== Protein levels across clawless toe tips, clawed toe tips and back skin of Xenopus tropicalis (rows 1–195 of 782) ==

Adult western clawed frogs grow cornified claws only on hind-limb toes I–III. Tips of clawed inner toes, tips of clawless outer toes (both including the distal phalanx) and back skin were sampled from the same animals and profiled together. The comparison asks which proteins are characteristic of the claw-forming toe tip.

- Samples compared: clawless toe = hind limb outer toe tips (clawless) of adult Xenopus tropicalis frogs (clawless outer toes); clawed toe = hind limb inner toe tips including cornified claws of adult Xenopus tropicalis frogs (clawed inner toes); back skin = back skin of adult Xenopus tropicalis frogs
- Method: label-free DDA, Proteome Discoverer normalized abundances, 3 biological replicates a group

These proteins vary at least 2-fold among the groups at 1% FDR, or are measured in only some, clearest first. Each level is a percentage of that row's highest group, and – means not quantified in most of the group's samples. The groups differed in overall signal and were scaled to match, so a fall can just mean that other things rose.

F6Z836 (Tyrosinase): clawless toe = <1, clawed toe = 100, back skin = <1; krt34 (Keratin 34): clawless toe = <1, clawed toe = 100, back skin = <1; krt24 (keratin, type I cytoskeletal 12): clawless toe = <1, clawed toe = 100, back skin = <1; krt50 (keratin-3, type I cytoskeletal 51 kDa): clawless toe = 25, clawed toe = 100, back skin = <1; pura (Purine-rich element-binding protein A): clawless toe = 1, clawed toe = 100, back skin = 56; rras (RAS related): clawless toe = 4, clawed toe = <1, back skin = 100; tprg1 (Tumor protein p63-regulated 1): clawless toe = 1, clawed toe = 100, back skin = 2; dpt (Dermatopontin): clawless toe = 8, clawed toe = <1, back skin = 100; fmod (Fibromodulin): clawless toe = 100, clawed toe = 6, back skin = 1.
krt17 (Keratin 17): clawless toe = 2, clawed toe = 100, back skin = 2; agl (Glycogen debranching enzyme): clawless toe = <1, clawed toe = 1, back skin = 100; dcn (Decorin): clawless toe = 26, clawed toe = 2, back skin = 100; matn1 (MGC108367 protein): clawless toe = 100, clawed toe = 2, back skin = 2; rab27a (small monomeric GTPase): clawless toe = 6, clawed toe = 100, back skin = 3; pzp (Pzp protein): clawless toe = 9, clawed toe = 2, back skin = 100; st13 (ST13, Hsp70-interacting protein): clawless toe = 3, clawed toe = 100, back skin = 3; col11a2p1 (Collagen type XI alpha 2 pseudogene 1): clawless toe = 100, clawed toe = 91, back skin = 1; F7DGA6 (Peptidase S1 domain-containing protein): clawless toe = 3, clawed toe = 100, back skin = 3.
LOC100487580 (Ovostatin-like): clawless toe = 1, clawed toe = 100, back skin = 2; dsc3 (Desmocollin 3): clawless toe = 6, clawed toe = 100, back skin = <1; lum (Lumican): clawless toe = 19, clawed toe = 4, back skin = 100; rprd1b (regulation of nuclear pre-mRNA domain-containing protein 1B isoform X1): clawless toe = 37, clawed toe = 4, back skin = 100; hdgf (Heparin binding growth factor): clawless toe = 9, clawed toe = 100, back skin = 3; pah (phenylalanine 4-monooxygenase): clawless toe = 1, clawed toe = 100, back skin = 4; krt78.6 (keratin, type II cytoskeletal I): clawless toe = 22, clawed toe = 100, back skin = 1; krt12.2 (keratin, type I cytoskeletal 12): clawless toe = 2, clawed toe = 100, back skin = 3; lgals1.3 (Galectin): clawless toe = 2, clawed toe = 3, back skin = 100.
tpr (Nucleoprotein TPR): clawless toe = 25, clawed toe = 100, back skin = 3; epb41l3 (band 4.1-like protein 3 isoform X12): clawless toe = 3, clawed toe = 100, back skin = 4; col16a1 (collagen alpha-1(XVI) chain isoform X3): clawless toe = 5, clawed toe = 100, back skin = 35; col6a2 (Collagen, type VI, alpha 2): clawless toe = 27, clawed toe = 4, back skin = 100; prelp (Prelp protein): clawless toe = 100, clawed toe = 6, back skin = 97; acsl3 (LOC100036652 protein): clawless toe = 5, clawed toe = 100, back skin = 2; rnf112 (Ring finger protein 112): clawless toe = 47, clawed toe = 5, back skin = 100; LOC105947975 (inducible metalloproteinase inhibitor protein-like): clawless toe = 3, clawed toe = 100, back skin = 5; gstp1 (Glutathione S-transferase): clawless toe = 11, clawed toe = 100, back skin = 3.
mylk (myosin light chain kinase, smooth muscle isoform X4): clawless toe = 4, clawed toe = 5, back skin = 100; vps41 (Mimecan): clawless toe = 25, clawed toe = 5, back skin = 100; acta2 (Actin, alpha 2, smooth muscle, aorta): clawless toe = 7, clawed toe = 5, back skin = 100; sod3 (Superoxide dismutase): clawless toe = 6, clawed toe = 3, back skin = 100; dsg1 (Desmoglein 1): clawless toe = 11, clawed toe = 100, back skin = 4; krt59 (Keratin 59): clawless toe = 4, clawed toe = 100, back skin = 32; wasf2 (Wiskott-Aldrich syndrome protein family member): clawless toe = 4, clawed toe = 100, back skin = 6; lgals1.2 (Galectin): clawless toe = 1, clawed toe = 7, back skin = 100; LOC100496379 (Ficolin-1-B): clawless toe = 2, clawed toe = 17, back skin = 100.
lamb1 (Laminin subunit beta 1): clawless toe = 100, clawed toe = 6, back skin = 93; LOC101734536 (cysteine-rich venom protein 1-like): clawless toe = 6, clawed toe = 45, back skin = 100; pcyox1 (Prenylcysteine oxidase 1): clawless toe = 7, clawed toe = 5, back skin = 100; A0A6I8T035 (Prostaglandin reductase 1): clawless toe = 3, clawed toe = 1, back skin = 100; col2a1 (collagen alpha-1(II) chain isoform X1): clawless toe = 16, clawed toe = 4, back skin = 100; eml2 (echinoderm microtubule-associated protein-like 1 isoform X1): clawless toe = 7, clawed toe = 5, back skin = 100; col1a2 (Collagen type I alpha 2): clawless toe = 13, clawed toe = 6, back skin = 100; mfap5 (Microfibril associated protein 5): clawless toe = 100, clawed toe = 4, back skin = 80; stt3a (dolichyl-diphosphooligosaccharide--protein glycotransferase): clawless toe = 5, clawed toe = 54, back skin = 100.
adamts17 (Isocitrate dehydrogenase): clawless toe = 22, clawed toe = 100, back skin = 4; LOC100485344 (Prostaglandin reductase 1): clawless toe = 100, clawed toe = 19, back skin = 3; ehd4 (EH domain-containing protein 4): clawless toe = 51, clawed toe = 100, back skin = 5; bgn (Biglycan): clawless toe = 17, clawed toe = 8, back skin = 100; pam (peptidyl-glycine alpha-amidating monooxygenase isoform 1 precursor): clawless toe = 5, clawed toe = 11, back skin = 100; stat5b (Signal transducer and activator of transcription): clawless toe = 24, clawed toe = 7, back skin = 100; adar (double-stranded RNA-specific adenosine deaminase isoform X3): clawless toe = 21, clawed toe = 100, back skin = 9; hgd (Homogentisate 1,2-dioxygenase): clawless toe = 8, clawed toe = 16, back skin = 100; LOC100488471 (Protein-glutamine gamma-glutamyltransferase 4): clawless toe = 5, clawed toe = 9, back skin = 100.
krt8.1 (Keratin 8): clawless toe = 7, clawed toe = 100, back skin = 52; nif (Low molecular weight Neuronal intermediate filament): clawless toe = 100, clawed toe = 9, back skin = 6; myl9 (LOC100124811 protein): clawless toe = 13, clawed toe = 7, back skin = 100; mpz (Myelin protein P0): clawless toe = 100, clawed toe = 7, back skin = 41; hadhb (Hydroxyacyl-CoA dehydrogenase trifunctional multienzyme complex subunit beta): clawless toe = 14, clawed toe = 100, back skin = 8; lrrc40 (Leucine-rich repeat-containing protein 40): clawless toe = 17, clawed toe = 100, back skin = 4; atp2a3 (Calcium-transporting ATPase): clawless toe = 6, clawed toe = 13, back skin = 100; LOC116407649 (xenoxin-1-like): clawless toe = 3, clawed toe = 14, back skin = 100; XB5873751 (LOC100127826 protein): clawless toe = 11, clawed toe = 8, back skin = 100.
slc4a1 (Anion exchange protein): clawless toe = 20, clawed toe = 100, back skin = 4; pcbd1 (4a-hydroxytetrahydrobiopterin dehydratase): clawless toe = 19, clawed toe = 100, back skin = 8; marcks (Myristoylated alanine-rich protein kinase C substrate): clawless toe = 23, clawed toe = 2, back skin = 100; myh11 (Myosin heavy chain 11): clawless toe = 8, clawed toe = 7, back skin = 100; capn2 (Calpain-2 catalytic subunit): clawless toe = 47, clawed toe = 100, back skin = 6; fbn2 (Fibrillin 2 (congenital contractural arachnodactyly)): clawless toe = 8, clawed toe = 7, back skin = 100; scel (sciellin isoform X6): clawless toe = 33, clawed toe = 100, back skin = 2; LOC100498542 (Alpha-tectorin-like): clawless toe = 4, clawed toe = 8, back skin = 100; glud1 (Glutamate dehydrogenase): clawless toe = 21, clawed toe = 9, back skin = 100.
tff3.4 (Uncharacterized protein tff3.4): clawless toe = 4, clawed toe = 4, back skin = 100; LOC116406949 (S_100 domain-containing protein): clawless toe = 100, clawed toe = 19, back skin = 7; postn (Periostin, osteoblast specific factor): clawless toe = 15, clawed toe = 7, back skin = 100; spcs3 (Signal peptidase complex subunit 3): clawless toe = 9, clawed toe = 68, back skin = 100; P84382 (Antimicrobial peptide 2): clawless toe = 1, clawed toe = 33, back skin = 100; krt9.1 (Keratin 9, gene 1): clawless toe = 11, clawed toe = 100, back skin = 5; A0A803KGA7 (P-type domain-containing protein): clawless toe = 4, clawed toe = 8, back skin = 100; olfml3 (Olfactomedin-like protein 3): clawless toe = 27, clawed toe = 7, back skin = 100; sfxn1 (Sidoreflexin): clawless toe = 6, clawed toe = 100, back skin = 7.
hpd (4-hydroxyphenylpyruvate dioxygenase): clawless toe = 8, clawed toe = 24, back skin = 100; LOC108646272 (Uncharacterized protein LOC108646272): clawless toe = 7, clawed toe = 14, back skin = 100; tgfbi (Transforming growth factor-beta-induced protein ig-h3): clawless toe = 80, clawed toe = 9, back skin = 100; atp1b1 (Sodium/potassium-transporting ATPase subunit beta): clawless toe = 28, clawed toe = 100, back skin = 5; slc25a3 (Phosphate carrier protein, mitochondrial): clawless toe = 7, clawed toe = 65, back skin = 100; pkp1 (plakophilin-1): clawless toe = 20, clawed toe = 100, back skin = 3; krt7 (Keratin 7): clawless toe = 8, clawed toe = 100, back skin = 31; necap2 (LOC100037850 protein): clawless toe = 14, clawed toe = 8, back skin = 100; ociad2 (Novel protein similar to ovarian carcinoma immunoreactive antigen (OCIA)): clawless toe = 100, clawed toe = 11, back skin = 9.
rdd3 (chymotrypsin inhibitor-like): clawless toe = 5, clawed toe = 7, back skin = 100; tgm3l.1 (Transglutaminase 3-like, gene 1): clawless toe = 6, clawed toe = 7, back skin = 100; pkp3 (Plakophilin-3): clawless toe = 20, clawed toe = 100, back skin = 8; ctsh (Cathepsin H): clawless toe = 22, clawed toe = 8, back skin = 100; uchl1 (Ubiquitin carboxyl-terminal hydrolase): clawless toe = 100, clawed toe = 9, back skin = 8; faah.3 (Fatty acid amide hydrolase, gene 3): clawless toe = 9, clawed toe = 10, back skin = 100; phex (Phosphate regulating endopeptidase homolog X-linked): clawless toe = 8, clawed toe = 12, back skin = 100; col1a1 (Collagen, type I, alpha 1): clawless toe = 11, clawed toe = 8, back skin = 100; nectin1 (nectin-1 isoform X3): clawless toe = 14, clawed toe = 100, back skin = 9.
P84383 (Antimicrobial peptide 3): clawless toe = 3, clawed toe = 4, back skin = 100; col6a5 (collagen alpha-6(VI) chain isoform X1): clawless toe = 8, clawed toe = 5, back skin = 100; LOC101734291 (von Willebrand factor A domain-containing protein 5A-like): clawless toe = 37, clawed toe = 6, back skin = 100; nnt (proton-translocating NAD(P)(+) transhydrogenase): clawless toe = 42, clawed toe = 11, back skin = 100; prx (Periaxin): clawless toe = 100, clawed toe = 25, back skin = 11; P84387 (Antimicrobial peptide 1): clawless toe = 3, clawed toe = 32, back skin = 100; prph (Peripherin): clawless toe = 22, clawed toe = 100, back skin = 7; LOC116407754 (Xenoxin-1): clawless toe = 4, clawed toe = 33, back skin = 100; tln1 (Talin 1): clawless toe = 15, clawed toe = 100, back skin = 15.
optn (Neurofilament medium polypeptide): clawless toe = 100, clawed toe = 10, back skin = 16; LOC116407951 (keratin-3, type I cytoskeletal 51 kDa-like): clawless toe = 100, clawed toe = 18, back skin = 4; vmo1 (Vitelline membrane outer layer 1 homolog): clawless toe = 5, clawed toe = 12, back skin = 100; arpc1b (Actin-related protein 2/3 complex subunit): clawless toe = 100, clawed toe = 15, back skin = 8; evpl (Envoplakin): clawless toe = 20, clawed toe = 100, back skin = 10; spcs2 (Signal peptidase complex subunit 2): clawless toe = 31, clawed toe = 6, back skin = 100; rrbp1 (ribosome-binding protein 1 isoform X2): clawless toe = 20, clawed toe = 11, back skin = 100; tmed4 (Transmembrane p24 trafficking protein 4): clawless toe = 13, clawed toe = 9, back skin = 100; LOC116406955 (Galectin): clawless toe = 5, clawed toe = 5, back skin = 100.
tgm1 (Transglutaminase 1): clawless toe = 37, clawed toe = 100, back skin = 10; col6a3 (Collagen type VI alpha 3 chain): clawless toe = 24, clawed toe = 12, back skin = 100; ddt (D-dopachrome decarboxylase): clawless toe = 35, clawed toe = 11, back skin = 100; atp1b3 (Sodium/potassium-transporting ATPase subunit beta): clawless toe = 100, clawed toe = 10, back skin = 70; LOC100496148 (Galectin): clawless toe = 5, clawed toe = 33, back skin = 100; ahnak2 (titin): clawless toe = 100, clawed toe = 11, back skin = 48; lmnb1 (Lamin B1): clawless toe = 23, clawed toe = 100, back skin = 14; col5a2 (Collagen, type V, alpha 2): clawless toe = 17, clawed toe = 11, back skin = 100; LOC100498318 (Cystatin-like): clawless toe = 5, clawed toe = 12, back skin = 100.
dsp (Desmoplakin): clawless toe = 27, clawed toe = 100, back skin = 7; LOC734098 (LOC734098 protein): clawless toe = 22, clawed toe = 100, back skin = 11; LOC116412020 (Uncharacterized protein LOC116412020): clawless toe = 5, clawed toe = 11, back skin = 100; snrpb (Small nuclear ribonucleoprotein-associated protein): clawless toe = 88, clawed toe = 100, back skin = 8; abcf1 (ATP-binding cassette sub-family F member 1): clawless toe = 12, clawed toe = 36, back skin = 100; sf3b1 (Splicing factor 3B subunit 1): clawless toe = 10, clawed toe = 100, back skin = 30; krt55 (Keratin 13): clawless toe = 22, clawed toe = 8, back skin = 100; ecm2 (extracellular matrix protein 2): clawless toe = 10, clawed toe = 100, back skin = 88; abhd14b (Abhydrolase domain-containing 14B): clawless toe = 34, clawed toe = 5, back skin = 100.
tagln (Transgelin): clawless toe = 14, clawed toe = 91, back skin = 100; entpd2 (Ectonucleoside triphosphate diphosphohydrolase 2): clawless toe = 59, clawed toe = 7, back skin = 100; LOC116408062 (WAP four-disulfide core domain protein 5-like): clawless toe = 8, clawed toe = 100, back skin = 16; LOC101735205 (Uncharacterized protein LOC101735205): clawless toe = 5, clawed toe = 9, back skin = 100; LOC100496020 (Scinderin): clawless toe = 25, clawed toe = 9, back skin = 100; ktn1 (Kinectin 1): clawless toe = 11, clawed toe = 100, back skin = 9; LOC100498581 (apoptosis-inducing factor 3): clawless toe = 31, clawed toe = 100, back skin = 9; tktl2 (Transketolase): clawless toe = 14, clawed toe = 5, back skin = 100; lama2 (laminin subunit alpha-2 isoform X1): clawless toe = 100, clawed toe = 7, back skin = 52.
adh6 (Alcohol dehydrogenase 1A): clawless toe = 100, clawed toe = 51, back skin = 15; lta4h (Leukotriene A4 hydrolase): clawless toe = 14, clawed toe = 19, back skin = 100; tyrp1 (5,6-dihydroxyindole-2-carboxylic acid oxidase isoform X1): clawless toe = 10, clawed toe = 100, back skin = 5; snu13 (NHP2-like protein 1): clawless toe = 100, clawed toe = 15, back skin = 46; cspg4 (Chondroitin Sulfate proteoglycan 4): clawless toe = 23, clawed toe = 10, back skin = 100; tfg (protein TFG): clawless toe = 50, clawed toe = 11, back skin = 100; pgm3 (Phosphoacetylglucosamine mutase): clawless toe = 8, clawed toe = 100, back skin = 40; ddx19b (RNA helicase): clawless toe = 19, clawed toe = 100, back skin = 16; tgm2 (Transglutaminase 2): clawless toe = 40, clawed toe = 8, back skin = 100.
P84384 (Antimicrobial peptide 4): clawless toe = 3, clawed toe = 35, back skin = 100; pgrmc1 (Progesterone receptor membrane component 1): clawless toe = 100, clawed toe = 10, back skin = 61; magoh (protein mago nashi homolog): clawless toe = 46, clawed toe = 100, back skin = 14; ndrg1 (Protein NDRG1): clawless toe = 14, clawed toe = 100, back skin = 91; atp5mf (ATP synthase subunit f, mitochondrial): clawless toe = 31, clawed toe = 15, back skin = 100; lox (Lysyl oxidase homolog): clawless toe = 31, clawed toe = 8, back skin = 100; thbs4 (Thrombospondin 4): clawless toe = 100, clawed toe = 27, back skin = 7; LOC100498068 (Thioredoxin): clawless toe = 100, clawed toe = 31, back skin = 7; cenpe (Centromere protein E): clawless toe = 47, clawed toe = 13, back skin = 100.
omd (Osteomodulin): clawless toe = 100, clawed toe = 59, back skin = 6; lrrc59 (Leucine-rich repeat-containing protein 59): clawless toe = 7, clawed toe = 100, back skin = 94; cnot1 (CCR4-NOT transcription complex subunit 1): clawless toe = 30, clawed toe = 100, back skin = 7; s100a13 (S100 calcium binding protein A13): clawless toe = 100, clawed toe = 12, back skin = 25; suclg1 (Succinate--CoA ligase): clawless toe = 21, clawed toe = 100, back skin = 17; ppp1r7 (Protein phosphatase 1 regulatory subunit 7): clawless toe = 38, clawed toe = 100, back skin = 14; acsl6 (Crystallin lambda 1): clawless toe = 9, clawed toe = 14, back skin = 100; gan (Giant axonal neuropathy (Gigaxonin)): clawless toe = 12, clawed toe = 100, back skin = 22; TEgg069a24.1 (Ester hydrolase C11orf54 homolog): clawless toe = 51, clawed toe = 7, back skin = 100.
nefl (Neurofilament light polypeptide): clawless toe = 32, clawed toe = 100, back skin = 10; cluh (Clustered mitochondria protein homolog): clawless toe = 16, clawed toe = 100, back skin = 12; tars1 (threonine--tRNA ligase): clawless toe = 11, clawed toe = 100, back skin = 20; LOC108648061 (SCO-spondin): clawless toe = 8, clawed toe = 100, back skin = 6; ckb (creatine kinase): clawless toe = 14, clawed toe = 9, back skin = 100; camk2d (calcium/calmodulin-dependent protein kinase): clawless toe = 29, clawed toe = 100, back skin = 15; col21a1 (collagen alpha-1(XXI) chain): clawless toe = 12, clawed toe = 36, back skin = 100; paics.1 (Uncharacterized protein paics.1 isoform X3): clawless toe = 26, clawed toe = 100, back skin = 15; pcsk1 (Neuroendocrine convertase 1): clawless toe = 11, clawed toe = 28, back skin = 100.
LOC101730581 (calpain-8): clawless toe = 21, clawed toe = 8, back skin = 100; podn (Podocan): clawless toe = 10, clawed toe = 91, back skin = 100; rps15 (40S ribosomal protein S15): clawless toe = 100, clawed toe = 14, back skin = 82; nono (Non-POU domain-containing, octamer-binding): clawless toe = 38, clawed toe = 100, back skin = 14; hspa1a (Heat shock protein family A (Hsp70) member 1A): clawless toe = 64, clawed toe = 13, back skin = 100; tnxb (tenascin-X isoform X1): clawless toe = 100, clawed toe = 14, back skin = 51.

Keratin 34, a hair-keratin homolog, and tyrosinase peak in clawed toe tips, in line with the hard, dark claws. Cartilage proteins such as fibromodulin and matrilin-1 (MGC108367 protein) peak in clawless toe tips, reflecting the phalangeal skeleton. Dermal matrix proteins (dermatopontin, decorin, lumican) and a skin-gland antimicrobial peptide peak in back skin. Because the groups are different tissues, many differences reflect tissue make-up, such as how much cartilage or dermis was included, rather than regulation within a cell type.